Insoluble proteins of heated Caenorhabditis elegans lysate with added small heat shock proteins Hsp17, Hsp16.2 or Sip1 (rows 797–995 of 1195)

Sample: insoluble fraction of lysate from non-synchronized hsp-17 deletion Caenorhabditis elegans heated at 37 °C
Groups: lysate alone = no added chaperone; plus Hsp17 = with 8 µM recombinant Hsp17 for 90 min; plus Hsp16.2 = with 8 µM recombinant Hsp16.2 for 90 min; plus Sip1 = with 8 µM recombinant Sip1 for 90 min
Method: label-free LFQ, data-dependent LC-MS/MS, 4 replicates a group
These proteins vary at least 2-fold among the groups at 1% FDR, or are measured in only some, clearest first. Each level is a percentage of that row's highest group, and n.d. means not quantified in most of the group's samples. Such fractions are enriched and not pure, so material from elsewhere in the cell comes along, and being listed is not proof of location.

| Symbol | Protein name | lysate alone | plus Hsp17 | plus Hsp16.2 | plus Sip1 |
| --- | --- | --- | --- | --- | --- |
| mrpl-38 | Mitochondrial Ribosomal Protein, Large | 100 | 39 | 68 | 47 |
| cbs-1 | Cystathionine beta-synthase cbs-1 | 36 | 29 | n.d. | 100 |
| mdh-1 | Malate dehydrogenase, cytoplasmic | 100 | 56 | 89 | 48 |
| CELE_K12H6.6 | TLC domain-containing protein | n.d. | 30 | 100 | 22 |
| daf-41 | Co-chaperone protein daf-41 | 100 | 39 | 52 | 23 |
| CELE_F59B1.2 | Secreted protein | 30 | 100 | 34 | 23 |
| mtrf-1L | Probable peptide chain release factor 1, mitochondrial | n.d. | 31 | n.d. | 100 |
| tag-151 | Pre-rRNA-processing protein TSR1 homolog | 24 | 100 | 44 | 55 |
| cyn-1 | Peptidyl-prolyl cis-trans isomerase 1 | 76 | 69 | 100 | 45 |
| apd-3 | AP-3 complex subunit delta | 88 | 40 | 100 | 45 |
| nxf-1 | Nuclear RNA export factor 1 | 51 | 59 | 100 | 43 |
| thoc-1 | THO Complex (Transcription factor/nuclear export) subunit | 100 | 49 | 84 | 35 |
| glh-4 | ATP-dependent RNA helicase glh-4 | 27 | 42 | n.d. | 100 |
| rle-1 | Regulation of longevity by E3 ubiquitin-protein ligase | n.d. | 45 | 100 | 33 |
| ZK1098.4 | Translation initiation factor eIF2B subunit alpha | 68 | 73 | 32 | 100 |
| fgt-1 | Facilitated glucose transporter protein 1 | 100 | 55 | 85 | 42 |
| C29F7.2 | CHK domain-containing protein | 55 | 76 | 24 | 100 |
| ule-5 | Uterine Lumin Expressed/locailized | 89 | 100 | 63 | 28 |
| T01G9.2 | PHAF1 protein T01G9.2 | 100 | 34 | 69 | 36 |
| bet-2 | BET (Two bromodomains) family protein | 47 | 73 | 100 | 40 |
| dap-3 | Mammalian cell Death Associated Protein related | 31 | 100 | 39 | 96 |
| mai-2 | ATPase inhibitor mai-2, mitochondrial | 100 | 84 | 71 | 23 |
| unc-115 | Actin-binding lim zn-finger protein limatin involved in axon guidance | 100 | 68 | 96 | 36 |
| tbc-3 | Rab-GAP TBC domain-containing protein | 100 | 38 | 100 | 51 |
| gex-2 | Cytoplasmic FMR1-interacting protein homolog | 27 | 66 | 31 | 100 |
| hip-1 | TPR_REGION domain-containing protein | 100 | 48 | 63 | 36 |
| lpin-1 | LNS2 domain-containing protein | 100 | 44 | 56 | 54 |
| alh-1 | Aldedh domain-containing protein | 100 | 60 | 48 | 61 |
| cchl-1 | Probable holocytochrome-c-type synthase | 34 | 67 | n.d. | 100 |
| rpc-2 | DNA-directed RNA polymerase subunit beta | 31 | 100 | 34 | 77 |
| pfn-2 | Profilin-2 | 80 | 87 | 27 | 100 |
| pghm-1 | Probable peptidylglycine alpha-hydroxylating monooxygenase 1 | n.d. | 54 | 100 | 38 |
| pycr-1 | Pyrroline-5-carboxylate reductase | 36 | 76 | 57 | 100 |
| pld-1 | Phospholipase | 64 | 100 | 27 | 40 |
| smg-3 | MIF4G domain-containing protein | 99 | 42 | 100 | 43 |
| hsp-4 | Endoplasmic reticulum chaperone BiP homolog | 100 | 55 | 67 | 50 |
| taap-1 | TAil-Anchored Protein | 100 | 47 | 88 | 58 |
| ran-3 | Regulator of chromosome condensation | 43 | 93 | 100 | 70 |
| cav-1 | Caveolin-1 | 82 | 43 | 100 | 45 |
| spt-16 | FACT complex subunit spt-16 | 36 | 99 | 100 | 72 |
| mtrr-1 | Methionine synthase reductase | 47 | 77 | 39 | 100 |
| mlc-4 | Myosin regulatory light chain | 55 | 100 | 94 | 25 |
| pis-1 | PIS (Pax-2, IA-1/6, Smad-2 interacting protein) homolog | 67 | 72 | 28 | 100 |
| F14E5.2 | Golgi apparatus protein 1 homolog | 41 | 90 | 40 | 100 |
| K12H4.5 | Uncharacterized protein K12H4.5 | 100 | 54 | 79 | 45 |
| pmk-3 | Mitogen-activated protein kinase pmk-3 | 100 | 41 | 59 | 46 |
| dlc-1 | Dynein light chain 1, cytoplasmic | n.d. | 100 | n.d. | 43 |
| toca-1 | Transducer of Cdc42-dependent actin assembly protein 1 homolog | 62 | 100 | 39 | 73 |
| ppm-1.G | Protein phosphatase ppm-1.G | 46 | 79 | 40 | 100 |
| selt-1.1 | Thioredoxin reductase-like selenoprotein T homolog selt-1.1 | 92 | 42 | 100 | 46 |
| F10C2.4 | DNA polymerase delta catalytic subunit | 29 | 66 | 42 | 100 |
| mrps-35 | MRP-S28 domain-containing protein | 28 | 67 | 100 | 30 |
| erm-1 | Moesin/ezrin/radixin homolog 1 | 39 | 97 | 100 | 33 |
| mig-14 | Protein wntless homolog | 94 | 37 | 100 | 37 |
| ddx-15 | Pre-mRNA-splicing factor ATP-dependent RNA helicase ddx-15 | 57 | 68 | 100 | 49 |
| ero-1 | Endoplasmic reticulum oxidoreductin-1 | n.d. | 42 | n.d. | 100 |
| C39H7.1 | Protein kinase domain-containing protein | 100 | 40 | 57 | 36 |
| mpst-3 | Sulfurtransferase | 100 | 52 | 53 | 46 |
| CELE_F58B3.6 | Interferon-related developmental regulator N-terminal domain-containing protein | 54 | 63 | 100 | 45 |
| cox-7c | Cytochrome c oxidase polypeptide VIIc | 46 | 100 | 29 | 95 |
| alg-2 | Protein argonaute | 30 | 100 | 42 | 72 |
| vit-3 | Vitellogenin-3 | 30 | 26 | n.d. | 100 |
| pcyt-2.1 | CTP_transf_like domain-containing protein | 100 | 85 | 42 | 93 |
| bca-1 | Beta carbonic anhydrase 1 | 32 | 100 | n.d. | 46 |
| CELE_Y62E10A.20 | Tim44-like domain-containing protein | n.d. | 40 | n.d. | 100 |
| uaf-2 | U2AF splicing factor | 37 | 60 | 100 | 47 |
| vha-12 | V-type proton ATPase subunit B 1 | 63 | 81 | 45 | 100 |
| AC3.5 | Aminopeptidase-like protein AC3.5 | 82 | 86 | 40 | 100 |
| atg-16.1 | Autophagic-related protein 16.1 | 100 | 41 | 85 | 44 |
| npp-15 | Nuclear pore complex protein 15 | 31 | 72 | 76 | 100 |
| dph-1 | 2-(3-amino-3-carboxypropyl)histidine synthase subunit 1 | 91 | 38 | 100 | 51 |
| pinn-1 | Peptidyl-prolyl cis-trans isomerase | 100 | 50 | 85 | 46 |
| CELE_F57F5.1 | Pept_C1 domain-containing protein | 79 | 45 | 44 | 100 |
| ssp-35 | MSP domain-containing protein | n.d. | 31 | 100 | n.d. |
| cyn-7 | Peptidyl-prolyl cis-trans isomerase 7 | 100 | 83 | 57 | 40 |
| mif-2 | MIF-like protein mif-2 | 100 | 63 | 84 | 33 |
| prp-17 | WD_REPEATS_REGION domain-containing protein | 35 | 57 | 100 | 32 |
| ubr-1 | E3 ubiquitin-protein ligase ubr-1 | 28 | 57 | 56 | 100 |
| C29F5.1 | START domain-containing protein | 40 | 91 | 36 | 100 |
| akap-1 | KH domain-containing protein akap-1 | 37 | 85 | 100 | 58 |
| CELE_K08E3.5 | UTP--glucose-1-phosphate uridylyltransferase | 53 | 82 | 42 | 100 |
| 4D656 | Endoplasmic reticulum transmembrane protein | 92 | 49 | 100 | 46 |
| C06A6.4 | N-acyl-L-amino-acid amidohydrolase | 31 | 62 | 38 | 100 |
| CELE_T12B3.3 | GP-PDE domain-containing protein | 37 | 84 | 73 | 100 |
| tbg-1 | Tubulin gamma chain | 47 | 64 | 37 | 100 |
| emr-1 | Emerin homolog 1 | 93 | 54 | 100 | 43 |
| lin-53 | Probable histone-binding protein lin-53 | 29 | 70 | 31 | 100 |
| inf-1 | Eukaryotic initiation factor 4A | 57 | 77 | 47 | 100 |
| phf-5 | PHD finger-like domain-containing protein 5A | 100 | 53 | 89 | 37 |
| CELE_T28D6.6 | OBG-type G domain-containing protein | 37 | 57 | 100 | 46 |
| bigr-1 | HAD family phosphatase | 33 | 98 | n.d. | 100 |
| rab-39 | Ras-related protein rab-39 | 100 | 40 | 67 | 40 |
| hsp-16.1 | Heat shock protein Hsp-16.1/Hsp-16.11 | 100 | 53 | 79 | 49 |
| hil-5/hil-6 | Histone H1.5 | n.d. | 42 | 100 | n.d. |
| CELE_Y17G7B.3 | Lactamase_B domain-containing protein | 78 | 100 | 33 | 100 |
| cyn-13 | Peptidyl-prolyl cis-trans isomerase E | 84 | 86 | 31 | 100 |
| math-38 | MATH (Meprin-associated Traf homology) domain containing | 100 | 62 | 93 | 36 |
| gsto-3 | GST N-terminal domain-containing protein | 79 | 37 | 100 | 51 |
| CELE_Y37E11B.5 | tRNA-dihydrouridine(47) synthase | 67 | 80 | 100 | 42 |
| C25H3.7 | GST_C_6 domain-containing protein | n.d. | 35 | n.d. | 100 |
| hda-1 | Histone deacetylase 1 | 58 | 61 | 49 | 100 |
| set-16 | Histone-lysine N-methyltransferase | 28 | 100 | 43 | 50 |
| swsn-7 | SWI/SNF chromatin remodeling complex subunit swsn-7 | 95 | 100 | 34 | 87 |
| dpy-26 | Condensin complex subunit dpy-26 | n.d. | 52 | 100 | 31 |
| C31H5.6 | BAAT/acyl-CoA thioester hydrolase protein | 33 | 76 | n.d. | 100 |
| C26B9.5 | Serine protease K12H4.7 | 100 | 41 | n.d. | 38 |
| atad-3 | ATPase family AAA domain-containing protein 3 | 71 | 100 | 31 | 33 |
| apy-1 | Apyrase apy-1 | 40 | 58 | 41 | 100 |
| acs-1 | Fatty Acid CoA Synthetase family | 49 | 32 | 33 | 100 |
| lin-35 | Retinoblastoma-like protein homolog lin-35 | 28 | 63 | 32 | 100 |
| cla-1 | Protein clarinet | 58 | n.d. | 100 | 28 |
| CELE_Y67D8A.2 | Phosphorylase b kinase regulatory subunit | 100 | 32 | 81 | 46 |
| CELE_T09B4.8 | Alanine--glyoxylate aminotransferase 2, mitochondrial | 34 | 100 | 45 | 86 |
| CELE_VF13D12L.3 | Malate dehydrogenase | 60 | 78 | 46 | 100 |
| CELE_ZC477.3 | Coiled-coil domain-containing protein 51 | 100 | 46 | n.d. | 32 |
| ppt-1 | Palmitoyl-protein thioesterase 1 | 29 | 73 | 31 | 100 |
| smg-6 | PINc domain-containing protein | 93 | 30 | 75 | 100 |
| CELE_F55F8.2 | RNA helicase | 100 | 57 | 85 | 32 |
| C05D11.5 | Putative hydroxypyruvate isomerase | 46 | 82 | 64 | 100 |
| jmjd-5 | Glucosamine 6-phosphate N-acetyltransferase | 100 | 56 | 90 | 41 |
| C02B10.4 | RRM domain-containing protein | 100 | 34 | 82 | n.d. |
| atn-1 | Alpha-actinin, sarcomeric | n.d. | 66 | 100 | 44 |
| rpb-12 | RNA Polymerase II (B) subunit | 94 | 56 | 100 | 34 |
| CELE_Y94H6A.5 | ATP-dependent RNA helicase | 32 | 82 | 100 | 37 |
| daf-18 | Phosphatidylinositol 3,4,5-trisphosphate 3-phosphatase and dual-specificity protein phosphatase daf-18 | 100 | 54 | 90 | 38 |
| lis-1 | Lissencephaly-1 homolog | 35 | 87 | 32 | 100 |
| tpa-1 | Protein kinase C-like 1 | 80 | 47 | 100 | 48 |
| pgam-5 | Serine/threonine-protein phosphatase Pgam5, mitochondrial | 60 | 85 | 45 | 100 |
| lam-1 | LAMinin related. See also lmb | n.d. | 34 | n.d. | 100 |
| ubr-4 | UBR-type domain-containing protein | 31 | 86 | 60 | 100 |
| gst-7 | Probable glutathione S-transferase 7 | 48 | 100 | 42 | 83 |
| sek-1 | Dual specificity mitogen-activated protein kinase kinase sek-1 | 44 | 68 | 46 | 100 |
| unc-97 | LIM domain-containing protein unc-97 | 100 | 56 | 79 | 46 |
| riok-1 | Serine/threonine-protein kinase RIO1 | 52 | 63 | 100 | 29 |
| CELE_W10C8.5 | Arginine kinase | 79 | 75 | 100 | 48 |
| ekl-6 | RTP1_C1 domain-containing protein | 89 | 42 | 100 | 57 |
| F23B12.7 | Uncharacterized protein F23B12.7 | 43 | 100 | 70 | 75 |
| tln-1 | Talin | 100 | 68 | 43 | 72 |
| CELE_T16G1.4 | CHK domain-containing protein | n.d. | 69 | 39 | 100 |
| dnc-6 | Dynactin subunit 6 | n.d. | 44 | n.d. | 100 |
| cgr-1 | CRAL/TRIO and GOLD domain suppressor of activated Ras | 36 | 93 | 35 | 100 |
| nath-10 | RNA cytidine acetyltransferase | n.d. | 49 | 100 | 43 |
| CELE_F32A5.8 | DeHydrogenases, Short chain | 59 | 63 | 34 | 100 |
| CELE_M01G5.3 | Transmembrane protein 120 homolog | 90 | 50 | 100 | 54 |
| rfc-4 | Replication factor C subunit 4 | 76 | 34 | 100 | 34 |
| CELE_Y92H12A.2 | E3 ubiquitin-protein ligase | 100 | 39 | n.d. | n.d. |
| C56G2.3 | Uncharacterized protein C56G2.3 | n.d. | 35 | 100 | n.d. |
| rsks-1 | Ribosomal protein S6 kinase beta | 80 | 84 | 46 | 100 |
| spt-4 | Transcription elongation factor SPT4 | 62 | 34 | 100 | 58 |
| CELE_Y69A2AR.16 | Exportin-4 | 38 | 98 | 41 | 100 |
| Y37D8A.2 | Putative phospholipase B-like 1 | 52 | 100 | 46 | 91 |
| clec-146 | C-type lectin domain-containing protein | n.d. | 39 | n.d. | 100 |
| CELE_F56D3.1 | Apple domain-containing protein | n.d. | 80 | 100 | 35 |
| kin-19 | Casein kinase I isoform alpha | 46 | 88 | 100 | 75 |
| ncbp-2 | Nuclear cap-binding protein subunit 2 | 42 | 92 | 79 | 100 |
| atg-7 | Ubiquitin-like modifier-activating enzyme ATG7 | 100 | 39 | 52 | 70 |
| rnr-1 | Ribonucleoside-diphosphate reductase large subunit | 53 | 75 | 37 | 100 |
| nep-22 | NEPrilysin metallopeptidase family | 100 | 49 | 59 | 51 |
| unc-61 | Septin-type G domain-containing protein | 100 | 34 | 70 | 78 |
| glrx-21 | Glutaredoxin domain-containing protein | 33 | 57 | 44 | 100 |
| imph-1 | IMP Homolog | 41 | 99 | 100 | 70 |
| ubxn-4 | UBX domain-containing protein 4 | 100 | 48 | 77 | 42 |
| pkc-1 | Protein kinase C-like 1B | 65 | 66 | 100 | 47 |
| qdpr-1 | Quinoid DihydroPteridine Reductase | 43 | 76 | 43 | 100 |
| CELE_Y37A1B.17 | SH3 domain-containing protein | 100 | 57 | 69 | 41 |
| rpl-23 | Large ribosomal subunit protein uL14 | 38 | 100 | 100 | 64 |
| F42H10.3 | LIM and SH3 domain protein F42H10.3 | 94 | 100 | n.d. | 40 |
| CELE_T16G1.9 | ANK_REP_REGION domain-containing protein | 35 | 68 | 61 | 100 |
| lin-23 | F-box/WD repeat-containing protein lin-23 | 100 | 53 | 98 | 36 |
| sptl-2 | Serine palmitoyltransferase 2 | n.d. | 40 | n.d. | 100 |
| sma-1 | Spectrin beta chain | 94 | 58 | 100 | 47 |
| ogt-1 | UDP-N-acetylglucosamine--peptide N-acetylglucosaminyltransferase | 46 | 69 | 44 | 100 |
| CELE_F09E5.7 | PI31_Prot_N domain-containing protein | 100 | 33 | n.d. | n.d. |
| rars-1 | Probable arginine--tRNA ligase, cytoplasmic | 88 | 69 | 100 | 49 |
| ctr-9 | RNA polymerase-associated protein CTR9 | 97 | 56 | 100 | 45 |
| cdd-2 | Cytidine deaminase | 51 | 63 | 32 | 100 |
| cest-25 | COesterase domain-containing protein | 39 | 72 | 36 | 100 |
| CELE_F52E4.5 | Fucose-specific lectin | 100 | 32 | n.d. | n.d. |
| C34C12.8 | GrpE protein homolog, mitochondrial | 38 | 77 | n.d. | 100 |
| tba-1 | Tubulin alpha chain | 44 | 81 | 45 | 100 |
| CELE_F39H12.3 | RIIa domain-containing protein | 79 | 100 | 33 | 70 |
| lea-1 | Plant Late Embryo Abundant (LEA) related | 100 | 42 | 66 | 43 |
| CELE_K09G1.1 | MARVEL domain-containing protein | 100 | 46 | 67 | 50 |
| obr-1 | Oxysterol-binding protein | 59 | 51 | 41 | 100 |
| CELE_Y6E2A.4 | SUN domain-containing protein | 79 | 53 | 100 | 45 |
| rplp-1 | Large ribosomal subunit protein P1 | 100 | 50 | 42 | 41 |
| drn-1 | GTP-binding protein drn-1 | n.d. | 39 | n.d. | 100 |
| F09E5.8 | Pyridoxal phosphate homeostasis protein | n.d. | 40 | n.d. | 100 |
| pmp-4 | Peroxisomal Membrane Protein related | 100 | 43 | 76 | 53 |
| F59B2.3 | N-acetylglucosamine-6-phosphate deacetylase | 46 | 92 | n.d. | 100 |
| nbet-1 | BET1 homolog | 98 | 46 | 100 | 38 |
| fld-1 | TLC domain-containing protein fld-1 | 45 | 81 | 100 | 36 |
| CELE_Y38C1AA.1 | PlsC domain-containing protein | 100 | 46 | 86 | 49 |
| ekl-4 | DNA methyltransferase 1-associated protein 1 | n.d. | 98 | 100 | 35 |
| isw-1 | Chromatin-remodeling complex ATPase chain isw-1 | 47 | 100 | 73 | 71 |
| cogc-6 | Conserved oligomeric Golgi complex subunit 6 | 100 | 50 | 93 | 47 |
| CELE_ZC373.2 | Secreted protein | 92 | 84 | 100 | 42 |
| msi-1 | RNA-binding protein Musashi homolog 1 | 98 | 77 | 100 | 36 |
| hcf-1 | Host cell factor homolog hcf-1 | 76 | 74 | 48 | 100 |